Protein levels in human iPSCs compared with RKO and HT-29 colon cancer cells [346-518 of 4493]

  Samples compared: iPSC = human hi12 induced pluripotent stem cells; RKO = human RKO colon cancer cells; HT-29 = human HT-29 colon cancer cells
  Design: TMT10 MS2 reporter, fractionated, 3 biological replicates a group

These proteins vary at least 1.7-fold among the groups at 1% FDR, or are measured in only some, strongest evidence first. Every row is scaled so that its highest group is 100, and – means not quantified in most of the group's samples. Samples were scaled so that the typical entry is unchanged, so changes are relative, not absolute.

  Pleckstrin homology domain-containing family G member 4B (PLEKHG4B) [iPSC = 100, RKO = 7, HT-29 = 8]
  Drebrin (DBN1) [iPSC = 100, RKO = 48, HT-29 = 12]
  Lecithin retinol acyltransferase (LRAT) [iPSC = 100, RKO = 3, HT-29 = 5]
  Calcium/calmodulin-dependent protein kinase type II subunit delta (CAMK2D) [iPSC = 11, RKO = 19, HT-29 = 100]
  Zinc finger protein 512B (ZNF512B) [iPSC = 100, RKO = 5, HT-29 = 6]
  Melanoma-associated antigen D4 (MAGED4) [iPSC = 100, RKO = 8, HT-29 = 11]
  Gamma-interferon-inducible protein 16 (IFI16) [iPSC = 11, RKO = 100, HT-29 = 11]
  Allograft inflammatory factor 1-like (AIF1L) [iPSC = 100, RKO = 61, HT-29 = 7]
  BTB/POZ domain-containing protein KCTD14 (KCTD14) [iPSC = 100, RKO = 6, HT-29 = 28]
  Regulator of G-protein signaling 10 (RGS10) [iPSC = 18, RKO = 100, HT-29 = 9]
  Lysophosphatidylcholine acyltransferase 2 (LPCAT2) [iPSC = 9, RKO = 20, HT-29 = 100]
  Stromal cell-derived factor 2 (SDF2) [iPSC = 63, RKO = 5, HT-29 = 100]
  Envoplakin (EVPL) [iPSC = 17, RKO = 13, HT-29 = 100]
  ADP-ribosylation factor-like protein 2-binding protein (ARL2BP) [iPSC = 7, RKO = 100, HT-29 = 6]
  Isocitrate dehydrogenase [NADP], mitochondrial (IDH2) [iPSC = 31, RKO = 14, HT-29 = 100]
  Angiopoietin-related protein 4 (ANGPTL4) [iPSC = 10, RKO = 100, HT-29 = 9]
  A-kinase anchor protein 12 (AKAP12) [iPSC = 100, RKO = 25, HT-29 = 11]
  Zinc finger protein GLI2 (GLI2) [iPSC = 100, RKO = 3, HT-29 = 21]
  Desmocollin-2 (DSC2) [iPSC = 71, RKO = 12, HT-29 = 100]
  Polyadenylate-binding protein-interacting protein 2B (PAIP2B) [iPSC = 100, RKO = 4, HT-29 = 38]
  Fatty acid-binding protein, brain (FABP7) [iPSC = 100, RKO = 5, HT-29 = 8]
  Arginase-2, mitochondrial (ARG2) [iPSC = 100, RKO = 21, HT-29 = 10]
  Dehydrogenase/reductase SDR family member 6 (BDH2) [iPSC = 100, RKO = 24, HT-29 = 8]
  Ras GTPase-activating protein 4 (RASA4/RASA4B) [iPSC = 15, RKO = 4, HT-29 = 100]
  MICAL-like protein 2 (MICALL2) [iPSC = 12, RKO = 15, HT-29 = 100]
  Creatine kinase B-type (CKB) [iPSC = 100, RKO = 15, HT-29 = 99]
  Kinesin light chain 4 (KLC4) [iPSC = 29, RKO = 13, HT-29 = 100]
  TRAF family member-associated NF-kappa-B activator (TANK) [iPSC = 14, RKO = 13, HT-29 = 100]
  Armadillo repeat-containing X-linked protein 4 (ARMCX4) [iPSC = 100, RKO = 16, HT-29 = 11]
  Plasminogen activator inhibitor 1 (SERPINE1) [iPSC = 8, RKO = 100, HT-29 = 10]
  Echinoderm microtubule-associated protein-like 2 (EML2) [iPSC = 15, RKO = 13, HT-29 = 100]
  Zinc finger protein 423 (ZNF423) [iPSC = 100, RKO = 5, HT-29 = 6]
  Liver carboxylesterase 1 (CES1) [iPSC = 100, RKO = 2, HT-29 = 23]
  Nucleolar protein 4-like (NOL4L/NOL4) [iPSC = 28, RKO = 8, HT-29 = 100]
  Transcription elongation factor A protein-like 8 (TCEAL8) [iPSC = 100, RKO = 6, HT-29 = 5]
  AP-1 complex subunit gamma-like 2 (AP1G2) [iPSC = 100, RKO = 12, HT-29 = 60]
  Protein kinase C theta type (PRKCQ) [iPSC = 100, RKO = 62, HT-29 = 7]
  Tyrosine-protein phosphatase non-receptor type 12 (PTPN12) [iPSC = 98, RKO = 14, HT-29 = 100]
  Dihydropyrimidinase-related protein 2 (DPYSL2) [iPSC = 100, RKO = 22, HT-29 = 15]
  Transcription elongation factor A protein-like 3 (TCEAL3/TCEAL6) [iPSC = 100, RKO = 39, HT-29 = 10]
  Ras-related protein Rab-6B (RAB6B) [iPSC = 100, RKO = 2, HT-29 = 11]
  14-3-3 protein sigma (SFN) [iPSC = 13, RKO = 71, HT-29 = 100]
  Vacuolar protein sorting-associated protein 37B (VPS37B) [iPSC = 10, RKO = 87, HT-29 = 100]
  Hephaestin (HEPH) [iPSC = 62, RKO = 12, HT-29 = 100]
  Scavenger receptor class F member 2 (SCARF2) [iPSC = 100, RKO = 2, HT-29 = –]
  Serine/threonine-protein kinase 33 (STK33) [iPSC = 100, RKO = 10, HT-29 = 17]
  Retinol dehydrogenase 10 (RDH10) [iPSC = 11, RKO = 44, HT-29 = 100]
  Mitochondrial carrier homolog 1 (MTCH1) [iPSC = 100, RKO = 8, HT-29 = 70]
  Adipogenesis regulatory factor (ADIRF) [iPSC = 4, RKO = 100, HT-29 = 10]
  Protocadherin-1 (PCDH1) [iPSC = 100, RKO = 13, HT-29 = 53]
  Retinoic acid-induced protein 3 (GPRC5A) [iPSC = 10, RKO = 15, HT-29 = 100]
  Rho GTPase-activating protein 18 (ARHGAP18) [iPSC = 16, RKO = 13, HT-29 = 100]
  Alpha-1B-glycoprotein (A1BG) [iPSC = 100, RKO = 9, HT-29 = 44]
  Protein phosphatase Slingshot homolog 3 (SSH3) [iPSC = 22, RKO = 14, HT-29 = 100]
  Calponin-1 (CNN1) [iPSC = 100, RKO = 9, HT-29 = 14]
  Haloacid dehalogenase-like hydrolase domain-containing protein 2 (HDHD2) [iPSC = 100, RKO = 6, HT-29 = 95]
  Protein O-mannosyl-transferase TMTC3 (TMTC3) [iPSC = 100, RKO = 13, HT-29 = 43]
  Rho guanine nucleotide exchange factor 10 (ARHGEF10) [iPSC = 100, RKO = 47, HT-29 = 10]
  Peroxisomal sarcosine oxidase (PIPOX) [iPSC = 100, RKO = 6, HT-29 = 7]
  Transcriptional activator GLI3 (GLI3) [iPSC = 100, RKO = 7, HT-29 = 16]
  Unconventional myosin-XVIIIa (MYO18A) [iPSC = 29, RKO = 15, HT-29 = 100]
  Hepatocyte growth factor (HGF) [iPSC = 10, RKO = 100, HT-29 = 14]
  Actin-binding LIM protein 1 (ABLIM1) [iPSC = 27, RKO = 13, HT-29 = 100]
  Nidogen-1 (NID1) [iPSC = 100, RKO = 8, HT-29 = 8]
  Semaphorin-3C (SEMA3C) [iPSC = 5, RKO = 13, HT-29 = 100]
  Protein AF-17 (MLLT6) [iPSC = 11, RKO = 100, HT-29 = 95]
  Tyrosine-protein kinase Lck (LCK) [iPSC = 100, RKO = 13, HT-29 = 7]
  Dynamin-1 (DNM1) [iPSC = 11, RKO = 11, HT-29 = 100]
  Plexin domain-containing protein 2 (PLXDC2) [iPSC = 100, RKO = 6, HT-29 = 11]
  Matrix metalloproteinase-15 (MMP15) [iPSC = 63, RKO = 11, HT-29 = 100]
  Carbohydrate sulfotransferase 10 (CHST10) [iPSC = 100, RKO = 4, HT-29 = 17]
  Ras-related protein Rab-34 (RAB34) [iPSC = 100, RKO = 11, HT-29 = 15]
  Phostensin (PPP1R18) [iPSC = 23, RKO = 100, HT-29 = 14]
  SWI/SNF-related matrix-associated actin-dependent regulator of chromatin subfamily A member 1 (SMARCA1) [iPSC = 100, RKO = 13, HT-29 = 34]
  Receptor expression-enhancing protein 6 (REEP6) [iPSC = 28, RKO = 10, HT-29 = 100]
  Protein S100-A11 (S100A11) [iPSC = 15, RKO = 33, HT-29 = 100]
  Protein ERGIC-53 (LMAN1) [iPSC = 100, RKO = 15, HT-29 = 85]
  Ganglioside-induced differentiation-associated protein 1 (GDAP1) [iPSC = 100, RKO = 91, HT-29 = 10]
  Fascin (FSCN1) [iPSC = 100, RKO = 42, HT-29 = 15]
  Mammalian ependymin-related protein 1 (EPDR1) [iPSC = 100, RKO = 5, HT-29 = 4]
  Calponin-3 (CNN3) [iPSC = 100, RKO = 55, HT-29 = 14]
  Translocation protein SEC63 homolog (SEC63) [iPSC = 100, RKO = 14, HT-29 = 56]
  Neuron navigator 3 (NAV3) [iPSC = 11, RKO = 100, HT-29 = 12]
  Membrane-associated guanylate kinase, WW and PDZ domain-containing protein 3 (MAGI3) [iPSC = 21, RKO = 15, HT-29 = 100]
  Cortactin-binding protein 2 (CTTNBP2) [iPSC = 100, RKO = 33, HT-29 = 9]
  Urokinase plasminogen activator surface receptor (PLAUR) [iPSC = 11, RKO = 100, HT-29 = 41]
  Histone H1.0 (H1-0) [iPSC = 13, RKO = 34, HT-29 = 100]
  Galectin-9 (LGALS9/LGALS9C/LGALS9B) [iPSC = 4, RKO = 5, HT-29 = 100]
  Arf-GAP with SH3 domain, ANK repeat and PH domain-containing protein 2 (ASAP2) [iPSC = 12, RKO = 14, HT-29 = 100]
  Heat shock protein beta-1 (HSPB1) [iPSC = 14, RKO = 100, HT-29 = 20]
  Gap junction gamma-1 protein (GJC1) [iPSC = 100, RKO = 6, HT-29 = 17]
  DDB1- and CUL4-associated factor 12-like protein 1 (DCAF12L1/DCAF12L2) [iPSC = 100, RKO = 8, HT-29 = 12]
  Protein NDRG2 (NDRG2) [iPSC = 100, RKO = 7, HT-29 = 40]
  Cadherin-2 (CDH2) [iPSC = 100, RKO = 6, HT-29 = 9]
  Ras-related protein Rab-39B (RAB39B) [iPSC = 100, RKO = 6, HT-29 = 6]
  Protein FAM83B (FAM83B) [iPSC = 24, RKO = 13, HT-29 = 100]
  Hyaluronan and proteoglycan link protein 3 (HAPLN3) [iPSC = 100, RKO = 6, HT-29 = 6]
  Histone-lysine N-methyltransferase 2D (KMT2D) [iPSC = 100, RKO = 11, HT-29 = 68]
  Histone H2B type 1-H (H2BC9/H2BC18) [iPSC = 4, RKO = 5, HT-29 = 100]
  Tensin-4 (TNS4) [iPSC = 10, RKO = 10, HT-29 = 100]
  Paralemmin-3 (PALM3) [iPSC = 100, RKO = 30, HT-29 = 11]
  Synaptic vesicle membrane protein VAT-1 homolog-like (VAT1L) [iPSC = 100, RKO = 10, HT-29 = 11]
  Protein sprouty homolog 4 (SPRY4) [iPSC = 16, RKO = 100, HT-29 = 12]
  Receptor-type tyrosine-protein phosphatase zeta (PTPRZ1) [iPSC = 100, RKO = 19, HT-29 = 13]
  Calpain-2 catalytic subunit (CAPN2) [iPSC = 14, RKO = 100, HT-29 = 49]
  Mothers against decapentaplegic homolog 3 (SMAD3) [iPSC = 25, RKO = 15, HT-29 = 100]
  High mobility group protein HMGI-C (HMGA2) [iPSC = 100, RKO = 24, HT-29 = 12]
  Nuclear factor 1 C-type (NFIC) [iPSC = 12, RKO = 100, HT-29 = 69]
  UL16-binding protein 2 (ULBP2/RAET1L/RAET1G) [iPSC = 9, RKO = 100, HT-29 = 28]
  Transcription factor SOX-13 (SOX13) [iPSC = 100, RKO = 9, HT-29 = 32]
  Frizzled-7 (FZD7) [iPSC = 100, RKO = 10, HT-29 = 11]
  Glycogenin-2 (GYG2) [iPSC = 100, RKO = 7, HT-29 = 12]
  Calpastatin (CAST) [iPSC = 16, RKO = 100, HT-29 = 57]
  Nuclear factor NF-kappa-B p105 subunit (NFKB1) [iPSC = 11, RKO = 100, HT-29 = 52]
  V-type proton ATPase subunit B, kidney isoform (ATP6V1B1) [iPSC = 10, RKO = 4, HT-29 = 100]
  Isocitrate dehydrogenase [NADP] cytoplasmic (IDH1) [iPSC = 100, RKO = 15, HT-29 = 33]
  Ras-related protein Rab-3B (RAB3B) [iPSC = 100, RKO = 61, HT-29 = 9]
  Major vault protein (MVP) [iPSC = 7, RKO = 6, HT-29 = 100]
  E3 SUMO-protein ligase CBX4 (CBX4) [iPSC = 13, RKO = 84, HT-29 = 100]
  Prolow-density lipoprotein receptor-related protein 1 (LRP1) [iPSC = 100, RKO = 16, HT-29 = 28]
  Guanine nucleotide-binding protein subunit beta-4 (GNB4) [iPSC = 100, RKO = 11, HT-29 = 12]
  [F-actin]-monooxygenase MICAL2 (MICAL2) [iPSC = 12, RKO = 61, HT-29 = 100]
  Glycine amidinotransferase, mitochondrial (GATM) [iPSC = 100, RKO = 19, HT-29 = 9]
  Zinc finger protein 503 (ZNF503) [iPSC = 10, RKO = 100, HT-29 = 31]
  Dehydrogenase/reductase SDR family member 1 (DHRS1) [iPSC = 32, RKO = 9, HT-29 = 100]
  REST corepressor 2 (RCOR2) [iPSC = 100, RKO = 4, HT-29 = 3]
  LIM domain-containing protein 2 (LIMD2) [iPSC = 100, RKO = 11, HT-29 = 4]
  Huntingtin-interacting protein 1 (HIP1) [iPSC = 100, RKO = 79, HT-29 = 16]
  Glutathione S-transferase Mu 2 (GSTM2) [iPSC = 27, RKO = 100, HT-29 = 9]
  Tripartite motif-containing protein 6 (TRIM6) [iPSC = 100, RKO = 5, HT-29 = 6]
  Krueppel-like factor 5 (KLF5) [iPSC = 10, RKO = 11, HT-29 = 100]
  Histone deacetylase 2 (HDAC2) [iPSC = 100, RKO = 17, HT-29 = 52]
  Vinculin (VCL) [iPSC = 100, RKO = 17, HT-29 = 24]
  Neuronal calcium sensor 1 (NCS1) [iPSC = 15, RKO = 100, HT-29 = 11]
  Ubiquitin carboxyl-terminal hydrolase 3 (USP3) [iPSC = 14, RKO = 100, HT-29 = 74]
  Plectin (PLEC) [iPSC = 17, RKO = 27, HT-29 = 100]
  Protein CRIPTO3 (CRIPTO3/CRIPTO) [iPSC = 100, RKO = 9, HT-29 = 17]
  Enoyl-CoA delta isomerase 2 (ECI2) [iPSC = 83, RKO = 100, HT-29 = 11]
  Zinc finger protein 33B (ZNF33B/ZNF33A) [iPSC = 100, RKO = 9, HT-29 = 20]
  Band 4.1-like protein 3 (EPB41L3) [iPSC = 100, RKO = 11, HT-29 = 7]
  Protein S100-A10 (S100A10) [iPSC = 15, RKO = 20, HT-29 = 100]
  Uridine phosphorylase 1 (UPP1) [iPSC = 12, RKO = 100, HT-29 = 12]
  Laminin subunit gamma-1 (LAMC1) [iPSC = 100, RKO = 16, HT-29 = 15]
  Capping protein, Arp2/3 and myosin-I linker protein 2 (CARMIL2) [iPSC = 100, RKO = 9, HT-29 = 19]
  Glutathione S-transferase theta-1 (GSTT1) [iPSC = 9, RKO = 30, HT-29 = 100]
  PTB domain-containing engulfment adapter protein 1 (GULP1) [iPSC = 100, RKO = 15, HT-29 = 22]
  Hyaluronan and proteoglycan link protein 1 (HAPLN1) [iPSC = 100, RKO = 3, HT-29 = 6]
  Tight junction protein 2 (TJP2) [iPSC = 57, RKO = 17, HT-29 = 100]
  Biliverdin reductase A (BLVRA) [iPSC = 88, RKO = 100, HT-29 = 15]
  5'-3' exonuclease PLD3 (PLD3) [iPSC = 100, RKO = 11, HT-29 = 29]
  FYVE, RhoGEF and PH domain-containing protein 4 (FGD4) [iPSC = 100, RKO = 14, HT-29 = 89]
  Cystatin-C (CST3) [iPSC = 10, RKO = 25, HT-29 = 100]
  Fibulin-1 (FBLN1) [iPSC = 100, RKO = 17, HT-29 = 8]
  Elongin-A (ELOA) [iPSC = 93, RKO = 16, HT-29 = 100]
  Twinfilin-1 (TWF1) [iPSC = 13, RKO = 100, HT-29 = 35]
  Testis-specific Y-encoded-like protein 5 (TSPYL5) [iPSC = 100, RKO = 10, HT-29 = 14]
  Glutamine--fructose-6-phosphate aminotransferase [isomerizing] 2 (GFPT2) [iPSC = 100, RKO = 19, HT-29 = 14]
  Annexin A6 (ANXA6) [iPSC = 100, RKO = 79, HT-29 = 17]
  FERM domain-containing protein 4A (FRMD4A) [iPSC = 29, RKO = 100, HT-29 = 14]
  Chloride intracellular channel protein 3 (CLIC3) [iPSC = 4, RKO = 5, HT-29 = 100]
  G1/S-specific cyclin-D2 (CCND2) [iPSC = 78, RKO = 100, HT-29 = 8]
  Probable serine carboxypeptidase CPVL (CPVL) [iPSC = 100, RKO = 26, HT-29 = 8]
  Inosine-5'-monophosphate dehydrogenase 1 (IMPDH1) [iPSC = 15, RKO = 100, HT-29 = 91]
  Filamin-C (FLNC) [iPSC = 100, RKO = 24, HT-29 = 18]
  Stomatin (STOM) [iPSC = 100, RKO = 11, HT-29 = 10]
  E3 ubiquitin-protein ligase TRIM22 (TRIM22) [iPSC = 100, RKO = 8, HT-29 = 7]
  Translocator protein (TSPO) [iPSC = 13, RKO = 100, HT-29 = 26]
  Sorbin and SH3 domain-containing protein 1 (SORBS1) [iPSC = 100, RKO = 13, HT-29 = 13]
  G0/G1 switch protein 2 (G0S2) [iPSC = 6, RKO = 100, HT-29 = 7]
  Serpin B8 (SERPINB8) [iPSC = 15, RKO = 100, HT-29 = 33]
  Fatty-acid amide hydrolase 1 (FAAH) [iPSC = 30, RKO = 9, HT-29 = 100]
  Tubulointerstitial nephritis antigen-like (TINAGL1) [iPSC = 12, RKO = 2, HT-29 = 100]
  Sterile alpha motif domain-containing protein 9 (SAMD9) [iPSC = 11, RKO = 37, HT-29 = 100]